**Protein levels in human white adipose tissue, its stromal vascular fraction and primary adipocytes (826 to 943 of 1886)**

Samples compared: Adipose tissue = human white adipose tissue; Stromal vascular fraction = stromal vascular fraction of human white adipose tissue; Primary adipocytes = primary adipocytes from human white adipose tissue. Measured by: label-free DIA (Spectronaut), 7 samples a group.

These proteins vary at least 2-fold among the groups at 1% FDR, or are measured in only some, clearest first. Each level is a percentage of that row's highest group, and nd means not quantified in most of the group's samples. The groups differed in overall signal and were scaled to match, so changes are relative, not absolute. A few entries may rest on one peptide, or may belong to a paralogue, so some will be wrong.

Guanine nucleotide-binding protein G(olf) subunit alpha (GNAL) [P38405]: Adipose tissue = nd, Stromal vascular fraction = 100, Primary adipocytes = 37; DNA topoisomerase 2-beta (TOP2B) [Q02880]: Adipose tissue = 41, Stromal vascular fraction = 100, Primary adipocytes = 38; Integrin alpha-7 (ITGA7) [Q13683]: Adipose tissue = 71, Stromal vascular fraction = 32, Primary adipocytes = 100; Engulfment and cell motility protein 1 (ELMO1) [Q92556]: Adipose tissue = 35, Stromal vascular fraction = 100, Primary adipocytes = nd; Calcium uptake protein 3, mitochondrial (MICU3) [Q86XE3]: Adipose tissue = 50, Stromal vascular fraction = 27, Primary adipocytes = 100; Isoform of Q9Y2D1, Cyclic AMP-dependent transcription factor ATF-5 (ATF5) [M0R0D5]: Adipose tissue = 100, Stromal vascular fraction = 18, Primary adipocytes = 69; Small nuclear ribonucleoprotein-associated proteins B and B' (SNRPB/SNRPN) [P14678]: Adipose tissue = 33, Stromal vascular fraction = 99, Primary adipocytes = 100; Amine oxidase [flavin-containing] B (MAOB) [P27338]: Adipose tissue = 63, Stromal vascular fraction = 38, Primary adipocytes = 100; Hepatoma-derived growth factor (HDGF) [P51858]: Adipose tissue = 53, Stromal vascular fraction = 100, Primary adipocytes = 31; 26S proteasome regulatory subunit 6A (PSMC3) [P17980]: Adipose tissue = 44, Stromal vascular fraction = 35, Primary adipocytes = 100.
Sulfotransferase 1A3 (SULT1A3/SULT1A4) [P0DMM9]: Adipose tissue = 100, Stromal vascular fraction = 79, Primary adipocytes = 27; Ras-related protein Rab-9A (RAB9A) [P51151]: Adipose tissue = 76, Stromal vascular fraction = 33, Primary adipocytes = 100; Merlin (NF2) [P35240]: Adipose tissue = 100, Stromal vascular fraction = nd, Primary adipocytes = 12; Adenosine kinase (ADK) [P55263]: Adipose tissue = 85, Stromal vascular fraction = 33, Primary adipocytes = 100; Na(+)/H(+) exchange regulatory cofactor NHE-RF2 (NHERF2) [Q15599]: Adipose tissue = 100, Stromal vascular fraction = 96, Primary adipocytes = 28; Target of Nesh-SH3 (ABI3BP) [Q7Z7G0]: Adipose tissue = 100, Stromal vascular fraction = 23, Primary adipocytes = nd; Disabled homolog 2 (DAB2) [P98082]: Adipose tissue = 50, Stromal vascular fraction = 100, Primary adipocytes = 20; Lysosomal acid glucosylceramidase (GBA1) [P04062]: Adipose tissue = 52, Stromal vascular fraction = 100, Primary adipocytes = 20; Prenylcysteine oxidase 1-like (PCYOX1L) [Q8NBM8]: Adipose tissue = 41, Stromal vascular fraction = 100, Primary adipocytes = 24; Isoform of P27816, Microtubule-associated protein (MAP4) [E7EVA0]: Adipose tissue = 100, Stromal vascular fraction = 38, Primary adipocytes = 95.
C2 domain-containing protein 5 (C2CD5) [Q86YS7]: Adipose tissue = 100, Stromal vascular fraction = 85, Primary adipocytes = 30; Tyrosine-protein kinase CSK (CSK) [P41240]: Adipose tissue = 28, Stromal vascular fraction = 100, Primary adipocytes = nd; Methionine-R-sulfoxide reductase B3 (MSRB3) [Q8IXL7]: Adipose tissue = 100, Stromal vascular fraction = 33, Primary adipocytes = 84; ADP-dependent glucokinase (ADPGK) [Q9BRR6]: Adipose tissue = 77, Stromal vascular fraction = 100, Primary adipocytes = 35; ENSG00000276612 readthrough, Utp12 domain-containing protein (ENSG00000276612) [A0A096LPI6]: Adipose tissue = 57, Stromal vascular fraction = 41, Primary adipocytes = 100; Protein kinase C and casein kinase substrate in neurons protein 2 (PACSIN2) [Q9UNF0]: Adipose tissue = 49, Stromal vascular fraction = 100, Primary adipocytes = 40; Vitamin K-dependent protein S (PROS1) [P07225]: Adipose tissue = 21, Stromal vascular fraction = 100, Primary adipocytes = nd; Ubiquitin/ISG15-conjugating enzyme E2 L6 (UBE2L6) [O14933]: Adipose tissue = 43, Stromal vascular fraction = 100, Primary adipocytes = nd; Cleavage and polyadenylation specificity factor subunit 1 (CPSF1) [Q10570]: Adipose tissue = 55, Stromal vascular fraction = 100, Primary adipocytes = 35; Histone deacetylase complex subunit SAP18 (SAP18) [O00422]: Adipose tissue = 36, Stromal vascular fraction = 100, Primary adipocytes = nd.
Serine/threonine-protein phosphatase 4 regulatory subunit 1 (PPP4R1) [Q8TF05]: Adipose tissue = 82, Stromal vascular fraction = 100, Primary adipocytes = 32; Folate receptor beta (FOLR2) [P14207]: Adipose tissue = 30, Stromal vascular fraction = 100, Primary adipocytes = nd; Protein JTB (JTB) [O76095]: Adipose tissue = 52, Stromal vascular fraction = 34, Primary adipocytes = 100; Serine/threonine-protein phosphatase 4 regulatory subunit 2 (PPP4R2) [Q9NY27]: Adipose tissue = 43, Stromal vascular fraction = 100, Primary adipocytes = 30; HLA class II histocompatibility antigen, DP beta 1 chain (HLA-DPB1) [P04440]: Adipose tissue = 39, Stromal vascular fraction = 100, Primary adipocytes = nd; Cytosolic phospholipase A2 (PLA2G4A) [P47712]: Adipose tissue = 64, Stromal vascular fraction = 32, Primary adipocytes = 100; High mobility group protein B2 (HMGB2) [P26583]: Adipose tissue = 83, Stromal vascular fraction = 100, Primary adipocytes = 27; Mannan-binding lectin serine protease 1 (MASP1) [P48740]: Adipose tissue = 71, Stromal vascular fraction = 100, Primary adipocytes = 21; Afamin (AFM) [P43652]: Adipose tissue = 24, Stromal vascular fraction = 100, Primary adipocytes = nd; 28S rRNA (cytosine(4447)-C(5))-methyltransferase (NOP2) [P46087]: Adipose tissue = 66, Stromal vascular fraction = 100, Primary adipocytes = 30.
Nicotinamide/nicotinic acid mononucleotide adenylyltransferase 1 (NMNAT1) [Q9HAN9]: Adipose tissue = 46, Stromal vascular fraction = 100, Primary adipocytes = 30; Lanosterol synthase (LSS) [P48449]: Adipose tissue = 59, Stromal vascular fraction = 32, Primary adipocytes = 100; Oxaloacetate tautomerase FAHD2A, mitochondrial (FAHD2A) [Q96GK7]: Adipose tissue = 61, Stromal vascular fraction = 36, Primary adipocytes = 100; Immediate early response 3-interacting protein 1 (IER3IP1) [Q9Y5U9]: Adipose tissue = 40, Stromal vascular fraction = 25, Primary adipocytes = 100; Platelet endothelial aggregation receptor 1 (PEAR1) [Q5VY43]: Adipose tissue = 28, Stromal vascular fraction = 100, Primary adipocytes = nd; Short-chain specific acyl-CoA dehydrogenase, mitochondrial (ACADS) [P16219]: Adipose tissue = 54, Stromal vascular fraction = 36, Primary adipocytes = 100; Actin-related protein 2 (ACTR2) [P61160]: Adipose tissue = 44, Stromal vascular fraction = 100, Primary adipocytes = 46; RAS guanyl-releasing protein 2 (RASGRP2) [Q7LDG7]: Adipose tissue = 24, Stromal vascular fraction = 100, Primary adipocytes = nd; Telomeric repeat-binding factor 2-interacting protein 1 (TERF2IP) [Q9NYB0]: Adipose tissue = 35, Stromal vascular fraction = 100, Primary adipocytes = nd; Procollagen-lysine,2-oxoglutarate 5-dioxygenase 1 (PLOD1) [Q02809]: Adipose tissue = 37, Stromal vascular fraction = 100, Primary adipocytes = 31.
Unconventional myosin-Va (MYO5A) [Q9Y4I1]: Adipose tissue = 68, Stromal vascular fraction = 100, Primary adipocytes = 33; Heat shock 70 kDa protein 13 (HSPA13) [P48723]: Adipose tissue = 31, Stromal vascular fraction = 100, Primary adipocytes = 42; Peroxiredoxin-like 2A (PRXL2A) [Q9BRX8]: Adipose tissue = 52, Stromal vascular fraction = 32, Primary adipocytes = 100; Autophagy-related protein 101 (ATG101) [Q9BSB4]: Adipose tissue = 48, Stromal vascular fraction = 32, Primary adipocytes = 100; Solute carrier family 25 member 35 (SLC25A35) [Q3KQZ1]: Adipose tissue = 31, Stromal vascular fraction = 37, Primary adipocytes = 100; Isoform of Q01484, Ankyrin-2 (ANK2) [A0A5F9ZGS5]: Adipose tissue = 58, Stromal vascular fraction = 100, Primary adipocytes = 32; Death-inducer obliterator 1 (DIDO1) [Q9BTC0]: Adipose tissue = 100, Stromal vascular fraction = 17, Primary adipocytes = nd; Ubiquitin-like domain-containing CTD phosphatase 1 (UBLCP1) [Q8WVY7]: Adipose tissue = 53, Stromal vascular fraction = 100, Primary adipocytes = 39; Dephospho-CoA kinase domain-containing protein (DCAKD) [Q8WVC6]: Adipose tissue = 65, Stromal vascular fraction = 36, Primary adipocytes = 100; Damage-control phosphatase ARMT1 (ARMT1) [Q9H993]: Adipose tissue = 62, Stromal vascular fraction = 39, Primary adipocytes = 100.
Prostaglandin reductase 1 (PTGR1) [Q14914]: Adipose tissue = 59, Stromal vascular fraction = 30, Primary adipocytes = 100; Nuclear pore complex protein Nup85 (NUP85) [Q9BW27]: Adipose tissue = 60, Stromal vascular fraction = 100, Primary adipocytes = 14; Protein canopy homolog 3 (CNPY3) [Q9BT09]: Adipose tissue = 39, Stromal vascular fraction = 100, Primary adipocytes = 24; Phosphoacetylglucosamine mutase (PGM3) [O95394]: Adipose tissue = 54, Stromal vascular fraction = 28, Primary adipocytes = 100; Annexin A1 (ANXA1) [P04083]: Adipose tissue = 58, Stromal vascular fraction = 42, Primary adipocytes = 100; DNA repair protein RAD50 (RAD50) [Q92878]: Adipose tissue = 49, Stromal vascular fraction = 100, Primary adipocytes = 39; 116 kDa U5 small nuclear ribonucleoprotein component (EFTUD2) [Q15029]: Adipose tissue = 53, Stromal vascular fraction = 100, Primary adipocytes = 43; Sister chromatid cohesion protein PDS5 homolog A (PDS5A) [Q29RF7]: Adipose tissue = 43, Stromal vascular fraction = 100, Primary adipocytes = 36; Serum amyloid A-1 protein (SAA1) [P0DJI8]: Adipose tissue = 80, Stromal vascular fraction = 24, Primary adipocytes = 100; Elongation factor 1-alpha 1 (EEF1A1) [P68104]: Adipose tissue = 52, Stromal vascular fraction = 42, Primary adipocytes = 100.
Collagen alpha-1(XIV) chain (COL14A1) [Q05707]: Adipose tissue = 100, Stromal vascular fraction = 30, Primary adipocytes = nd; Semaphorin-7A (SEMA7A) [O75326]: Adipose tissue = 45, Stromal vascular fraction = 28, Primary adipocytes = 100; PDZ and LIM domain protein 7 (PDLIM7) [Q9NR12]: Adipose tissue = 100, Stromal vascular fraction = 88, Primary adipocytes = 31; Protein O-glucosyltransferase 3 (POGLUT3) [Q7Z4H8]: Adipose tissue = 29, Stromal vascular fraction = 61, Primary adipocytes = 100; SR-related and CTD-associated factor 8 (SCAF8) [Q9UPN6]: Adipose tissue = nd, Stromal vascular fraction = 100, Primary adipocytes = 28; LanC-like protein 2 (LANCL2) [Q9NS86]: Adipose tissue = 50, Stromal vascular fraction = 39, Primary adipocytes = 100; Phosphoenolpyruvate carboxykinase, cytosolic [GTP] (PCK1) [P35558]: Adipose tissue = 34, Stromal vascular fraction = nd, Primary adipocytes = 100; High mobility group protein B1 (HMGB1) [P09429]: Adipose tissue = 65, Stromal vascular fraction = 100, Primary adipocytes = 33; 5'-nucleotidase (NT5E) [P21589]: Adipose tissue = 38, Stromal vascular fraction = 100, Primary adipocytes = nd; Protein 4.1 (EPB41) [P11171]: Adipose tissue = 51, Stromal vascular fraction = 100, Primary adipocytes = 22.
N(G),N(G)-dimethylarginine dimethylaminohydrolase 1 (DDAH1) [O94760]: Adipose tissue = 100, Stromal vascular fraction = 86, Primary adipocytes = 34; Protein transport protein Sec23B (SEC23B) [Q15437]: Adipose tissue = 35, Stromal vascular fraction = 100, Primary adipocytes = nd; Nuclear factor NF-kappa-B p105 subunit (NFKB1) [P19838]: Adipose tissue = 45, Stromal vascular fraction = 100, Primary adipocytes = 37; E3 ubiquitin-protein ligase RNF213 (RNF213) [Q63HN8]: Adipose tissue = 50, Stromal vascular fraction = 100, Primary adipocytes = 23; Mitochondrial fission 1 protein (FIS1) [Q9Y3D6]: Adipose tissue = 100, Stromal vascular fraction = 32, Primary adipocytes = 87; Importin subunit alpha-7 (KPNA6) [O60684]: Adipose tissue = 52, Stromal vascular fraction = 38, Primary adipocytes = 100; Sulfite oxidase, mitochondrial (SUOX) [P51687]: Adipose tissue = 80, Stromal vascular fraction = 38, Primary adipocytes = 100; Splicing factor, proline- and glutamine-rich (SFPQ) [P23246]: Adipose tissue = 58, Stromal vascular fraction = 100, Primary adipocytes = 43; Receptor expression-enhancing protein 6 (REEP6) [Q96HR9]: Adipose tissue = 45, Stromal vascular fraction = 26, Primary adipocytes = 100; Vimentin (VIM) [P08670]: Adipose tissue = 90, Stromal vascular fraction = 39, Primary adipocytes = 100.
cAMP-dependent protein kinase type II-alpha regulatory subunit (PRKAR2A) [P13861]: Adipose tissue = 64, Stromal vascular fraction = 43, Primary adipocytes = 100; 14-3-3 protein epsilon (YWHAE) [P62258]: Adipose tissue = 62, Stromal vascular fraction = 41, Primary adipocytes = 100; Mesoderm-specific transcript homolog protein (MEST) [Q5EB52]: Adipose tissue = 55, Stromal vascular fraction = 34, Primary adipocytes = 100; Ubiquitin-conjugating enzyme E2 Q1 (UBE2Q1) [Q7Z7E8]: Adipose tissue = 31, Stromal vascular fraction = 46, Primary adipocytes = 100; U4/U6 small nuclear ribonucleoprotein Prp3 (PRPF3) [O43395]: Adipose tissue = 75, Stromal vascular fraction = 100, Primary adipocytes = 28; Tight junction protein 1 (TJP1) [Q07157]: Adipose tissue = 100, Stromal vascular fraction = 96, Primary adipocytes = 38; Transmembrane and ubiquitin-like domain-containing protein 1 (TMUB1) [Q9BVT8]: Adipose tissue = 63, Stromal vascular fraction = 30, Primary adipocytes = 100; Heterogeneous nuclear ribonucleoprotein A0 (HNRNPA0) [Q13151]: Adipose tissue = 88, Stromal vascular fraction = 100, Primary adipocytes = 28; Microtubule-associated protein RP/EB family member 2 (MAPRE2) [Q15555]: Adipose tissue = 69, Stromal vascular fraction = 100, Primary adipocytes = 35; Afadin (AFDN) [P55196]: Adipose tissue = 100, Stromal vascular fraction = 92, Primary adipocytes = 33.
Prostaglandin E synthase 3 (PTGES3) [Q15185]: Adipose tissue = 73, Stromal vascular fraction = 100, Primary adipocytes = 41; Nuclear cap-binding protein subunit 1 (NCBP1) [Q09161]: Adipose tissue = 29, Stromal vascular fraction = 100, Primary adipocytes = 28; Bcl-2-related ovarian killer protein (BOK) [Q9UMX3]: Adipose tissue = 42, Stromal vascular fraction = 31, Primary adipocytes = 100; Glucose-6-phosphate isomerase (GPI) [P06744]: Adipose tissue = 88, Stromal vascular fraction = 42, Primary adipocytes = 100; Mth938 domain-containing protein (AAMDC) [Q9H7C9]: Adipose tissue = 60, Stromal vascular fraction = 21, Primary adipocytes = 100; Amine oxidase [copper-containing] 3 (AOC3) [Q16853]: Adipose tissue = 65, Stromal vascular fraction = 35, Primary adipocytes = 100; Sushi repeat-containing protein SRPX2 (SRPX2) [O60687]: Adipose tissue = 100, Stromal vascular fraction = 39, Primary adipocytes = 21; Lysosomal Pro-X carboxypeptidase (PRCP) [P42785]: Adipose tissue = 64, Stromal vascular fraction = 100, Primary adipocytes = 40; Methylmalonyl-CoA epimerase, mitochondrial (MCEE) [Q96PE7]: Adipose tissue = 52, Stromal vascular fraction = 41, Primary adipocytes = 100; Synapse-associated protein 1 (SYAP1) [Q96A49]: Adipose tissue = 68, Stromal vascular fraction = 37, Primary adipocytes = 100.
Glycogen phosphorylase, muscle form (PYGM) [P11217]: Adipose tissue = 57, Stromal vascular fraction = 24, Primary adipocytes = 100; Nuclear autoantigen Sp-100 (SP100) [P23497]: Adipose tissue = 49, Stromal vascular fraction = 100, Primary adipocytes = 33; Transmembrane emp24 domain-containing protein 2 (TMED2) [Q15363]: Adipose tissue = 32, Stromal vascular fraction = 56, Primary adipocytes = 100; Ferritin heavy chain (FTH1) [P02794]: Adipose tissue = 100, Stromal vascular fraction = 35, Primary adipocytes = 98; Ganglioside-induced differentiation-associated protein 2 (GDAP2) [Q9NXN4]: Adipose tissue = 28, Stromal vascular fraction = 100, Primary adipocytes = 88; Antigen peptide transporter 2 (TAP2) [Q03519]: Adipose tissue = 42, Stromal vascular fraction = 100, Primary adipocytes = nd; Required for meiotic nuclear division protein 1 homolog (RMND1) [Q9NWS8]: Adipose tissue = 66, Stromal vascular fraction = 41, Primary adipocytes = 100; Unconventional myosin-If (MYO1F) [O00160]: Adipose tissue = 28, Stromal vascular fraction = 100, Primary adipocytes = nd.